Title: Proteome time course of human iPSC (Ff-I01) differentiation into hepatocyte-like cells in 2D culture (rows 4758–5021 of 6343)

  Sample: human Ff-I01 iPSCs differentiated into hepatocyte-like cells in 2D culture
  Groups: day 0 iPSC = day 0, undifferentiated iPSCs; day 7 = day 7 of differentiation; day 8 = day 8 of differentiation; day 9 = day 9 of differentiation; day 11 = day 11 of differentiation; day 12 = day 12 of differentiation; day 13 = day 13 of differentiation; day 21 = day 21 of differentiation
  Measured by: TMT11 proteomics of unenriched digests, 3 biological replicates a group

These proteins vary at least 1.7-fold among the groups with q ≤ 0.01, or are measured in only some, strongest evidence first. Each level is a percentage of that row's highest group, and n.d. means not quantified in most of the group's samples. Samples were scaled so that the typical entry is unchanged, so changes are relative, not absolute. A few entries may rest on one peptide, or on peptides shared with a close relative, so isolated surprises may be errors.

Gene	Accession	Name	day 0 iPSC	day 7	day 8	day 9	day 11	day 12	day 13	day 21
PNMA1	Q8ND90	Paraneoplastic antigen Ma1	81	100	86	77	60	44	46	43
DCAKD	K7ESP4	Dephospho-CoA kinase domain-containing protein	36	78	100	91	94	95	91	62
TYW1	Q9NV66	S-adenosyl-L-methionine-dependent tRNA 4-demethylwyosine synthase TYW1	40	88	92	83	84	97	100	57
ANKIB1	Q9P2G1	Ankyrin repeat and IBR domain-containing protein 1	69	44	53	75	81	87	100	87
NDOR1	Q9UHB4	NADPH-dependent diflavin oxidoreductase 1	100	43	46	43	40	42	43	62
EIF2A	Q9BY44	Eukaryotic translation initiation factor 2A	94	49	49	51	58	61	63	100
MAP2K7	O14733	Dual specificity mitogen-activated protein kinase kinase 7	100	71	58	58	54	50	42	43
PCID2	Q5JVF3	PCI domain-containing protein 2	100	83	82	80	72	73	64	47
RNH1	P13489	Ribonuclease inhibitor	68	44	38	43	37	43	52	100
RECK	O95980	Reversion-inducing cysteine-rich protein with Kazal motifs	47	70	89	100	97	64	72	23
KIF22	Q14807	Kinesin-like protein KIF22	100	48	79	64	47	43	32	43
RAB13	P51153	Ras-related protein Rab-13	100	61	75	66	57	54	54	43
EXTL3	O43909	Exostosin-like 3	49	100	88	87	72	76	67	39
UQCRC1	P31930	Cytochrome b-c1 complex subunit 1, mitochondrial	41	48	48	46	56	61	73	100
PIN4	Q9Y237	Peptidyl-prolyl cis-trans isomerase NIMA-interacting 4	100	36	34	44	53	48	43	42
COMMD2	Q86X83	COMM domain-containing protein 2	39	82	77	98	92	87	75	100
ATHL1	E7EMA9	Acid trehalase-like protein 1	38	31	43	53	54	54	60	100
USP10	Q14694	Ubiquitin carboxyl-terminal hydrolase 10	100	48	53	66	68	61	57	52
ACAT2	Q9BWD1	Acetyl-CoA acetyltransferase, cytosolic	100	28	27	41	39	42	43	69
SELENOF	O60613	Selenoprotein F	38	80	76	69	78	83	100	97
C3orf38	Q5JPI3	Uncharacterized protein C3orf38	100	46	48	44	44	42	39	21
TMEFF1	Q8IYR6	Tomoregulin-1	47	70	100	91	88	76	63	29
CUL7	Q14999	Cullin-7	44	48	59	57	69	75	100	90
MICOS13	Q5XKP0	MICOS complex subunit MIC13	28	63	94	58	71	72	100	94
NHEJ1	Q9H9Q4	Non-homologous end-joining factor 1	100	55	40	46	45	32	31	37
DDX19B	Q9UMR2	ATP-dependent RNA helicase DDX19B	100	33	43	46	50	41	39	36
ATP6V1E1	P36543	V-type proton ATPase subunit E 1	48	53	61	55	62	70	84	100
PPP2R5E	Q16537	Serine/threonine-protein phosphatase 2A 56 kDa regulatory subunit epsilon isoform	100	63	71	63	59	55	46	41
LCMT1	Q9UIC8	Leucine carboxyl methyltransferase 1	100	63	58	60	46	49	49	41
NUP98	P52948	Nuclear pore complex protein Nup98-Nup96	81	100	90	78	72	64	61	44
RBFA	Q8N0V3	Putative ribosome-binding factor A, mitochondrial	42	49	52	49	56	78	95	100
C2CD4C	Q8TF44	C2 calcium-dependent domain-containing protein 4C	63	80	100	68	40	38	41	71
TPMT	P51580	Thiopurine S-methyltransferase	100	36	38	43	34	42	34	43
FNBP1	Q96RU3	Formin-binding protein 1	83	80	100	86	70	74	63	41
ITPRIPL2	Q3MIP1	Inositol 1,4,5-trisphosphate receptor-interacting protein-like 2	64	100	85	71	52	61	53	31
ARL6IP4	Q66PJ3	ADP-ribosylation factor-like protein 6-interacting protein 4	100	58	48	48	51	43	35	35
ABTB2	Q8N961	Ankyrin repeat and BTB/POZ domain-containing protein 2	30	52	67	80	100	83	76	40
CLASP2	O75122	CLIP-associating protein 2	100	44	50	55	62	56	49	48
NUP54	Q7Z3B4	Nucleoporin p54	85	100	93	82	72	65	62	48
CACNB4	E7EN11	Voltage-dependent L-type calcium channel subunit beta-4	36	100	100	81	65	55	48	72
COIL	P38432	Coilin	53	100	71	59	50	44	47	45
PDCL3	Q9H2J4	Phosducin-like protein 3	100	52	37	46	36	32	33	44
COLGALT2	F5H3T5	Procollagen galactosyltransferase 2	41	63	59	61	58	87	100	27
COX5A	P20674	Cytochrome c oxidase subunit 5A, mitochondrial	35	58	52	44	50	59	68	100
LIN7C	Q9NUP9	Protein lin-7 homolog C	70	48	54	66	77	85	100	95
CAB39	Q9Y376	Calcium-binding protein 39	85	40	51	53	50	57	64	100
SIPA1	F6RY50	Signal-induced proliferation-associated protein 1	100	67	56	55	40	42	41	88
CEP83	F8VYN8	Centrosomal protein of 83 kDa	100	59	59	68	67	62	57	32
NAT10	Q9H0A0	RNA cytidine acetyltransferase	79	90	100	99	88	83	67	40
IGSF3	O75054	Immunoglobulin superfamily member 3	42	51	67	88	95	99	100	71
MFSD5	Q6N075	Molybdate-anion transporter	38	51	56	54	52	60	64	100
POTEI	P0CG38	POTE ankyrin domain family member I	35	81	78	59	68	71	97	100
PTPN14	Q15678	Tyrosine-protein phosphatase non-receptor type 14	48	73	82	100	76	66	65	37
PSMD10	O75832	26S proteasome non-ATPase regulatory subunit 10	100	43	42	50	43	41	33	43
TAX1BP1	Q86VP1	Tax1-binding protein 1	41	51	61	67	61	82	100	52
DCAF5	Q96JK2	DDB1- and CUL4-associated factor 5	42	100	74	77	67	60	57	71
TSR2	Q969E8	Pre-rRNA-processing protein TSR2 homolog	100	84	100	97	82	52	43	41
IRF2BP1	Q8IU81	Interferon regulatory factor 2-binding protein 1	100	99	96	88	77	61	61	52
DLST	P36957	Dihydrolipoyllysine-residue succinyltransferase component of 2-oxoglutarate dehydrogenase complex, mitochondrial	38	66	64	68	62	59	71	100
LRRC42	Q9Y546	Leucine-rich repeat-containing protein 42	100	33	34	37	42	36	37	35
TXN2	Q99757	Thioredoxin, mitochondrial	51	58	50	42	51	59	74	100
TCERG1	O14776	Transcription elongation regulator 1	94	100	92	94	90	77	79	50
PLAA	Q9Y263	Phospholipase A-2-activating protein	100	63	63	68	54	51	52	48
HECW2	Q9P2P5	E3 ubiquitin-protein ligase HECW2	100	56	79	80	83	73	70	36
STX4	Q12846	Syntaxin-4	39	91	96	87	79	100	99	59
GPAT4	Q86UL3	Glycerol-3-phosphate acyltransferase 4	31	83	100	81	71	73	63	51
C1orf43	Q9BWL3	Protein C1orf43	36	64	71	62	67	95	100	89
ATP5L	E9PN17	ATP synthase subunit g, mitochondrial	43	54	55	51	62	74	78	100
GLO1	Q04760	Lactoylglutathione lyase	100	55	47	54	39	36	31	37
NUMB	P49757	Protein numb homolog	45	69	68	68	61	69	76	100
AP2S1	M0R0N4	AP-2 complex subunit sigma	48	54	58	61	61	75	81	100
RBM17	Q96I25	Splicing factor 45	66	100	75	76	62	57	61	44
MIER1	Q8N108	Mesoderm induction early response protein 1	100	80	68	75	66	52	50	46
TMEM230	Q96A57	Transmembrane protein 230	57	66	56	38	44	61	66	100
NUP160	Q12769	Nuclear pore complex protein Nup160	98	100	91	82	80	73	70	49
C2orf76	Q3KRA6	UPF0538 protein C2orf76	100	69	59	69	66	67	59	37
RAVER1	E9PAU2		61	100	93	86	80	61	68	33
ADK	P55263	Adenosine kinase	74	34	34	36	41	53	59	100
DARS1	P14868	Aspartate--tRNA ligase, cytoplasmic	100	60	60	56	54	48	47	53
FASTKD2	Q9NYY8	FAST kinase domain-containing protein 2, mitochondrial	100	89	86	66	65	72	69	37
ABHD17A	Q96GS6	Alpha/beta hydrolase domain-containing protein 17A	45	45	61	65	85	95	100	66
FAM3A	P98173	Protein FAM3A	37	83	100	64	52	64	71	97
USP24	Q9UPU5	Ubiquitin carboxyl-terminal hydrolase 24	100	42	46	48	55	52	50	68
DHX36	F5GZS0	ATP-dependent RNA helicase DHX36	100	60	55	57	54	49	39	40
ME2	P23368	NAD-dependent malic enzyme, mitochondrial	44	100	83	66	64	70	79	98
ADPRH	P54922	ADP-ribosylhydrolase ARH1	100	94	85	93	52	42	34	65
DLD	P09622	Dihydrolipoyl dehydrogenase, mitochondrial	37	56	55	49	51	55	62	100
GCC1	Q96CN9	GRIP and coiled-coil domain-containing protein 1	46	63	64	55	59	62	82	100
TSPYL5	Q86VY4	Testis-specific Y-encoded-like protein 5	62	99	100	85	70	65	54	41
HNRNPH2	P55795	Heterogeneous nuclear ribonucleoprotein H2	46	100	95	76	60	49	56	57
EGFL7	Q9UHF1	Epidermal growth factor-like protein 7	33	96	81	91	90	67	69	100
MRPL55	Q7Z7F7	Large ribosomal subunit protein mL55	41	76	73	61	68	81	86	100
C15orf40	Q8WUR7	UPF0235 protein C15orf40	98	50	49	40	40	47	51	100
COX7A2	D6RIE3	Cytochrome c oxidase subunit 7A2, mitochondrial	53	54	45	43	53	59	69	100
RBM42	K7EP90	RNA-binding protein 42	58	100	81	75	68	60	54	39
KCTD3	Q9Y597	BTB/POZ domain-containing protein KCTD3	100	50	45	45	52	56	57	79
PHF3	Q92576	PHD finger protein 3	72	100	99	88	96	97	97	47
PCNX3	Q9H6A9	Pecanex-like protein 3	43	58	70	64	79	95	97	100
BASP1	P80723	Brain acid soluble protein 1	34	57	52	67	74	85	91	100
CPNE8	Q86YQ8	Copine-8	39	51	60	54	77	78	100	73
GCDH	Q92947	Glutaryl-CoA dehydrogenase, mitochondrial	48	43	54	48	66	70	95	100
SMAD2	Q15796	Mothers against decapentaplegic homolog 2	84	100	100	88	77	74	57	48
MED13L	Q71F56	Mediator of RNA polymerase II transcription subunit 13-like	47	91	100	97	85	71	68	39
PCCB	E9PDR0	Propionyl-CoA carboxylase beta chain, mitochondrial	62	45	58	53	80	89	100	71
ZBTB7A	O95365	Zinc finger and BTB domain-containing protein 7A	36	78	70	48	50	41	39	100
PPP2R1A	P30153	Serine/threonine-protein phosphatase 2A 65 kDa regulatory subunit A alpha isoform	100	48	46	51	44	47	41	37
SAV1	Q9H4B6	Protein salvador homolog 1	100	58	52	58	53	58	52	41
NDUFB4	O95168	NADH dehydrogenase [ubiquinone] 1 beta subcomplex subunit 4	35	54	68	48	59	68	78	100
SHARPIN	Q9H0F6	Sharpin	77	46	52	56	75	98	100	69
RHOA	P61586	Transforming protein RhoA	50	63	64	64	79	90	100	82
POLR3A	O14802	DNA-directed RNA polymerase III subunit RPC1	100	80	98	88	89	80	67	47
NSUN2	Q08J23	RNA cytosine C(5)-methyltransferase NSUN2	95	100	90	84	68	59	53	48
TPT1	P13693	Translationally-controlled tumor protein	78	46	41	46	38	38	38	100
ERGIC3	H7BXI5	Endoplasmic reticulum-Golgi intermediate compartment protein 3	34	81	81	65	70	62	86	100
PGM1	P36871	Phosphoglucomutase-1	30	85	78	98	68	70	75	100
CYFIP2	E7EVJ5	Cytoplasmic FMR1-interacting protein 2	100	46	58	65	69	57	55	44
PSMB2	P49721	Proteasome subunit beta type-2	100	54	41	51	43	39	31	36
ASXL2	E7EWD6	Putative Polycomb group protein ASXL2	52	100	89	74	69	49	53	46
R3HDM2	B5MCU0	R3H domain-containing protein 2	100	60	69	71	71	57	52	35
ABL1	P00519	Tyrosine-protein kinase ABL1	100	73	78	92	92	82	66	44
COASY	Q13057	Bifunctional coenzyme A synthase	53	42	41	48	52	60	57	100
RPS17	P08708	Small ribosomal subunit protein eS17	100	81	95	84	50	57	38	47
GNG7	O60262	Guanine nucleotide-binding protein G(I)/G(S)/G(O) subunit gamma-7	65	100	84	71	58	56	45	35
NOC2L	Q9Y3T9	Nucleolar complex protein 2 homolog	79	98	100	71	66	72	61	40
PNKP	Q96T60	Bifunctional polynucleotide phosphatase/kinase	100	58	55	63	58	53	51	43
RBBP5	Q15291	Retinoblastoma-binding protein 5	89	100	86	93	84	69	73	52
RGPD3	J3KNE0	RanBP2-like and GRIP domain-containing protein 3	96	100	92	72	70	66	65	45
HMGA2	P52926	High mobility group protein HMGI-C	51	77	76	57	86	100	72	43
MRPL12	P52815	Large ribosomal subunit protein bL12m	74	100	99	63	72	71	74	39
RECQL4	O94761	ATP-dependent DNA helicase Q4	100	52	49	41	35	28	23	30
SPAST	Q9UBP0	Spastin	100	48	48	46	40	40	39	55
NSRP1	Q9H0G5	Nuclear speckle splicing regulatory protein 1	78	100	68	65	62	59	58	42
PDHA1	P08559	Pyruvate dehydrogenase E1 component subunit alpha, somatic form, mitochondrial	42	98	84	71	72	77	88	100
LRRC3	Q9BY71	Leucine-rich repeat-containing protein 3	26	100	81	78	63	84	84	59
ZNF611	Q8N823	Zinc finger protein 611	53	76	94	100	81	54	47	33
UAP1L1	Q3KQV9	UDP-N-acetylhexosamine pyrophosphorylase-like protein 1	33	92	100	74	45	40	38	77
LRBA	F5H1X8	Lipopolysaccharide-responsive and beige-like anchor protein	93	44	57	60	72	79	88	100
ATP6V1G1	O75348	V-type proton ATPase subunit G 1	44	67	76	61	66	78	86	100
OSTM1	Q86WC4	Osteopetrosis-associated transmembrane protein 1	38	78	87	88	92	86	100	96
CDC34	P49427	Ubiquitin-conjugating enzyme E2 R1	100	100	86	78	51	46	43	56
CDC23	Q9UJX2	Cell division cycle protein 23 homolog	100	62	62	63	60	57	51	49
RPL37	P61927	Large ribosomal subunit protein eL37	36	90	93	100	82	70	97	91
SMAP1	Q8IYB5	Stromal membrane-associated protein 1	90	46	46	51	41	40	42	100
TUBGCP5	Q96RT8	Gamma-tubulin complex component 5	100	54	59	65	60	59	57	43
SMAD4	K7EIU8	Mothers against decapentaplegic homolog	100	64	59	61	60	58	55	44
USP5	P45974	Ubiquitin carboxyl-terminal hydrolase 5	100	44	41	49	44	40	37	44
FIS1	Q9Y3D6	Mitochondrial fission 1 protein	71	33	39	47	48	58	66	100
SPECC1	Q5M775	Cytospin-B	51	45	47	42	40	50	69	100
ARL3	P36405	ADP-ribosylation factor-like protein 3	100	44	42	49	46	44	38	30
JMJD6	B2WTI3	Bifunctional arginine demethylase and lysyl-hydroxylase JMJD6	45	100	84	64	43	45	47	78
OTUD4	G3V0I6	OTU domain-containing protein 4	100	60	60	56	55	51	45	48
ZC3H10	Q96K80	Zinc finger CCCH domain-containing protein 10	100	64	70	85	63	49	55	42
PPM1H	Q9ULR3	Protein phosphatase 1H	48	33	45	65	95	94	100	56
EIF4G1	E7EX73	Eukaryotic translation initiation factor 4 gamma 1	97	49	47	55	76	76	78	100
ACSL3	O95573	Fatty acid CoA ligase Acsl3	35	67	76	60	65	93	100	82
FLYWCH2	Q96CP2	FLYWCH family member 2	92	100	69	80	66	56	48	30
TAF10	Q12962	Transcription initiation factor TFIID subunit 10	85	100	95	91	79	71	70	39
ATXN1L	P0C7T5	Ataxin-1-like	53	92	95	100	96	89	94	65
RGS10	O43665	Regulator of G-protein signaling 10	78	100	90	74	48	27	33	24
DUSP12	Q9UNI6	Dual specificity protein phosphatase 12	100	82	81	78	53	53	52	47
GFM1	Q96RP9	Elongation factor G, mitochondrial	56	50	52	45	60	71	86	100
FBXO7	Q9Y3I1	F-box only protein 7	100	67	66	53	55	55	46	36
TAGLN3	Q9UI15	Transgelin-3	85	100	68	93	48	46	43	40
MED24	F8W9R9	Mediator of RNA polymerase II transcription subunit 24	74	100	91	90	74	64	68	48
TAOK2	Q9UL54	Serine/threonine-protein kinase TAO2	49	93	93	89	90	100	97	73
CCAR2	Q8N163	Cell cycle and apoptosis regulator protein 2	64	100	85	81	75	58	58	47
MBD4	O95243	Methyl-CpG-binding domain protein 4	41	95	100	76	64	62	56	51
SF3A2	Q15428	Splicing factor 3A subunit 2	78	100	80	76	74	60	63	51
VBP1	P61758	Prefoldin subunit 3	100	54	45	57	51	47	40	34
WDR82	Q6UXN9	WD repeat-containing protein 82	82	93	86	100	82	66	70	53
GAB1	Q13480	GRB2-associated-binding protein 1	60	36	35	55	69	94	100	59
PSMD2	Q13200	26S proteasome non-ATPase regulatory subunit 2	100	71	62	65	54	48	45	52
NME4	H0Y6J0	Nucleoside diphosphate kinase	94	54	46	50	79	84	100	78
TMEM134	Q9H6X4	Transmembrane protein 134	42	64	77	67	79	97	100	69
ATG5	Q9H1Y0	Autophagy protein 5	82	49	49	54	52	60	59	100
CDC37L1	B1AL69	Hsp90 co-chaperone Cdc37-like 1	100	45	53	57	53	58	62	100
OGT	O15294	UDP-N-acetylglucosamine--peptide N-acetylglucosaminyltransferase 110 kDa subunit	100	91	85	87	70	50	51	54
GATD1	Q8NB37	Glutamine amidotransferase-like class 1 domain-containing protein 1	83	48	49	49	62	57	65	100
OSBPL9	B1AKJ6	Oxysterol-binding protein	81	51	58	74	77	87	95	100
HRAS	P01112	GTPase HRas	39	100	89	98	79	91	97	66
PRPF39	Q86UA1	Pre-mRNA-processing factor 39	100	56	53	69	66	49	45	36
GNPDA1	P46926	Glucosamine-6-phosphate deaminase 1	100	26	22	40	43	42	40	57
ITGB1BP1	C9JBU8	Integrin beta-1-binding protein 1	44	50	48	53	66	76	100	71
SS18L1	O75177	Calcium-responsive transactivator	41	86	92	87	85	89	100	67
PDAP1	Q13442	28 kDa heat- and acid-stable phosphoprotein	100	37	38	45	55	51	47	47
SNRNP35	Q16560	U11/U12 small nuclear ribonucleoprotein 35 kDa protein	62	100	90	93	78	63	57	45
ADAMTS7	Q9UKP4	A disintegrin and metalloproteinase with thrombospondin motifs 7	46	56	76	100	89	66	63	45
GFER	P55789	FAD-linked sulfhydryl oxidase ALR	46	72	59	49	63	55	62	100
ATP1B3	P54709	Sodium/potassium-transporting ATPase subunit beta-3	49	96	100	86	73	94	89	42
TRMT61A	Q96FX7	tRNA (adenine(58)-N(1))-methyltransferase catalytic subunit TRMT61A	55	100	84	90	72	63	63	33
INTS12	Q96CB8	Integrator complex subunit 12	48	100	97	97	81	64	71	69
TPM3	P06753	Tropomyosin alpha-3 chain	48	72	65	73	94	80	94	100
NCOA4	Q96E88	Nuclear receptor coactivator 4	27	47	39	37	33	54	100	47
AACS	Q86V21	Acetoacetyl-CoA synthetase	100	64	63	58	40	51	54	58
PIGQ	Q9BRB3	Phosphatidylinositol N-acetylglucosaminyltransferase subunit Q	33	81	88	100	92	99	94	90
OFD1	A6NF31	Oral-facial-digital syndrome 1 protein	100	67	60	57	50	46	50	42
HYCC1	Q9BYI3	Hyccin	48	49	59	62	71	75	82	100
NFXL1	Q6ZNB6	NF-X1-type zinc finger protein NFXL1	40	95	98	84	90	100	94	69
VDAC3	F5H740	Voltage-dependent anion-selective channel protein 3	44	95	98	89	100	93	92	88
CSTF1	Q05048	Cleavage stimulation factor subunit 1	66	100	88	84	70	59	63	50
GPAM	Q9HCL2	Glycerol-3-phosphate acyltransferase 1, mitochondrial	41	84	72	65	80	85	100	87
KATNAL1	Q9BW62	Katanin p60 ATPase-containing subunit A-like 1	100	61	61	69	60	53	48	39
NCAM1	P13591	Neural cell adhesion molecule 1	100	33	35	43	48	45	55	40
NDUFC1	O43677	NADH dehydrogenase [ubiquinone] 1 subunit C1, mitochondrial	80	58	45	44	58	77	100	98
UBE2Z	Q9H832	Ubiquitin-conjugating enzyme E2 Z	100	58	57	63	49	49	42	45
PAPSS1	O43252	Bifunctional 3'-phosphoadenosine 5'-phosphosulfate synthase 1	54	62	76	100	71	52	42	33
TXNRD2	F5H1L4	Thioredoxin reductase 2, mitochondrial	38	44	45	45	55	55	66	100
COPS2	P61201	COP9 signalosome complex subunit 2	100	51	46	55	53	51	42	36
TAX1BP3	O14907	Tax1-binding protein 3	60	39	42	61	45	59	60	100
AIMP2	Q13155	Aminoacyl tRNA synthase complex-interacting multifunctional protein 2	100	73	71	64	64	56	56	50
SPTLC2	O15270	Serine palmitoyltransferase 2	52	55	63	59	79	100	99	89
COQ8B	Q96D53	Atypical kinase COQ8B, mitochondrial	83	93	100	79	72	70	66	45
OXSR1	O95747	Serine/threonine-protein kinase OSR1	100	58	54	61	57	52	42	36
TAF8	Q7Z7C8	Transcription initiation factor TFIID subunit 8	100	80	71	76	66	48	53	37
CSTB	P04080	Cystatin-B	100	30	38	45	36	37	48	89
RNF123	C9J266	E3 ubiquitin-protein ligase RNF123	100	39	46	46	47	59	56	58
F8W181	F8W181		26	57	100	100	84	91	98	91
HADH	E9PF18	Hydroxyacyl-coenzyme A dehydrogenase, mitochondrial	36	37	42	39	41	50	56	100
OPLAH	O14841	5-oxoprolinase	75	42	43	49	40	36	43	100
IMP4	H0Y714	U3 small nucleolar ribonucleoprotein protein IMP4	61	100	99	75	71	65	61	42
MLLT10	E9PBP4	Protein AF-10	73	100	72	68	81	79	83	43
ENSA	A6NMQ3	Alpha-endosulfine	100	80	47	64	49	36	33	29
MYO9B	M0R0P8	Unconventional myosin-IXb	100	46	59	65	66	85	80	75
CIAPIN1	Q6FI81	Anamorsin	100	53	46	53	46	44	44	33
SF3B6	Q9Y3B4	Splicing factor 3B subunit 6	65	100	90	80	71	58	59	42
TOP1	P11387	DNA topoisomerase 1	30	82	92	100	80	79	46	43
CCDC43	Q86WV7	Coiled-coil domain-containing protein 43	100	61	49	49	42	47	36	36
HDAC1	Q13547	Histone deacetylase 1	72	100	94	89	82	75	74	47
DMXL1	Q9Y485	DmX-like protein 1	81	50	62	64	79	83	91	100
DNAJC10	Q8IXB1	DnaJ homolog subfamily C member 10	46	100	93	80	75	85	92	77
WASHC2A	Q641Q2	WASH complex subunit 2A	100	50	50	58	61	67	69	80
BSG	P35613	Basigin	64	59	75	70	76	87	100	40
BZW1	Q7L1Q6	eIF5-mimic protein 2	100	45	44	52	52	52	46	81
NBAS	A2RRP1	NBAS subunit of NRZ tethering complex	49	52	58	59	75	83	99	100
TAF5	Q15542	Transcription initiation factor TFIID subunit 5	77	100	87	85	75	66	63	46
MSL2	Q9HCI7	E3 ubiquitin-protein ligase MSL2	58	95	90	99	100	81	66	41
ARPC4	P59998	Actin-related protein 2/3 complex subunit 4	61	58	63	55	54	61	67	100
NDUFV3	P56181	NADH dehydrogenase [ubiquinone] flavoprotein 3, mitochondrial	46	60	56	55	62	71	80	100
UBE2D3	P61077	Ubiquitin-conjugating enzyme E2 D3	100	45	39	52	36	35	33	37
LIG3	P49916	DNA ligase 3	85	96	89	100	96	84	81	49
TCF20	Q9UGU0	Transcription factor 20	67	100	99	80	73	67	62	42
TXNIP	Q9H3M7	Thioredoxin-interacting protein	51	58	75	95	100	42	33	32
HSPA4	P34932	Heat shock 70 kDa protein 4	100	45	41	50	53	46	44	51
EIF1	K7EM18	Eukaryotic translation initiation factor 1	100	43	42	52	49	39	36	40
CYFIP1	Q7L576	Cytoplasmic FMR1-interacting protein 1	93	53	65	74	69	76	82	100
TRIM65	Q6PJ69	E3 ubiquitin-protein ligase TRIM65	100	62	64	57	34	29	27	28
YBX1	P67809	Y-box-binding protein 1	100	41	43	49	60	50	52	45
KIAA0430	G8JLP4	Meiosis arrest female protein 1	92	44	58	58	70	66	64	100
TMEM9	B1ALM5	Transmembrane protein 9	52	75	71	70	88	98	100	47
MRTFB	Q9ULH7	Myocardin-related transcription factor B	100	32	39	32	75	87	71	86
CLPP	Q16740	ATP-dependent Clp protease proteolytic subunit, mitochondrial	43	78	68	53	59	60	74	100
PPME1	Q9Y570	Protein phosphatase methylesterase 1	100	46	39	45	39	42	39	44
PUSL1	Q8N0Z8	tRNA pseudouridine synthase-like 1	64	50	54	44	52	48	61	100
NUBP2	Q9Y5Y2	Cytosolic Fe-S cluster assembly factor NUBP2	100	71	69	57	47	48	44	73
MYD88	H0Y4G9	Myeloid differentiation primary response protein MyD88	100	58	58	64	47	39	41	84
PLCB4	Q15147	1-phosphatidylinositol 4,5-bisphosphate phosphodiesterase beta-4	100	69	90	78	54	40	47	43
EOLA2	Q96DE9	Protein EOLA2	38	91	69	66	56	57	70	100
CHIC2	D6RDW7	Cysteine-rich hydrophobic domain-containing protein 2	43	97	89	73	70	82	90	100
PDCD7	Q8N8D1	Programmed cell death protein 7	45	100	77	87	72	66	60	42
CDC42BPB	Q9Y5S2	Serine/threonine-protein kinase MRCK beta	65	52	58	59	70	77	86	100
DDX55	F5H5U2	ATP-dependent RNA helicase DDX55	84	83	100	74	59	52	49	51
BCL7A	Q4VC05	B-cell CLL/lymphoma 7 protein family member A	45	92	85	97	100	77	86	52
UCHL3	P15374	Ubiquitin carboxyl-terminal hydrolase isozyme L3	100	43	45	47	42	43	40	52
RAB4B	P61018	Ras-related protein Rab-4B	49	74	84	72	70	87	98	100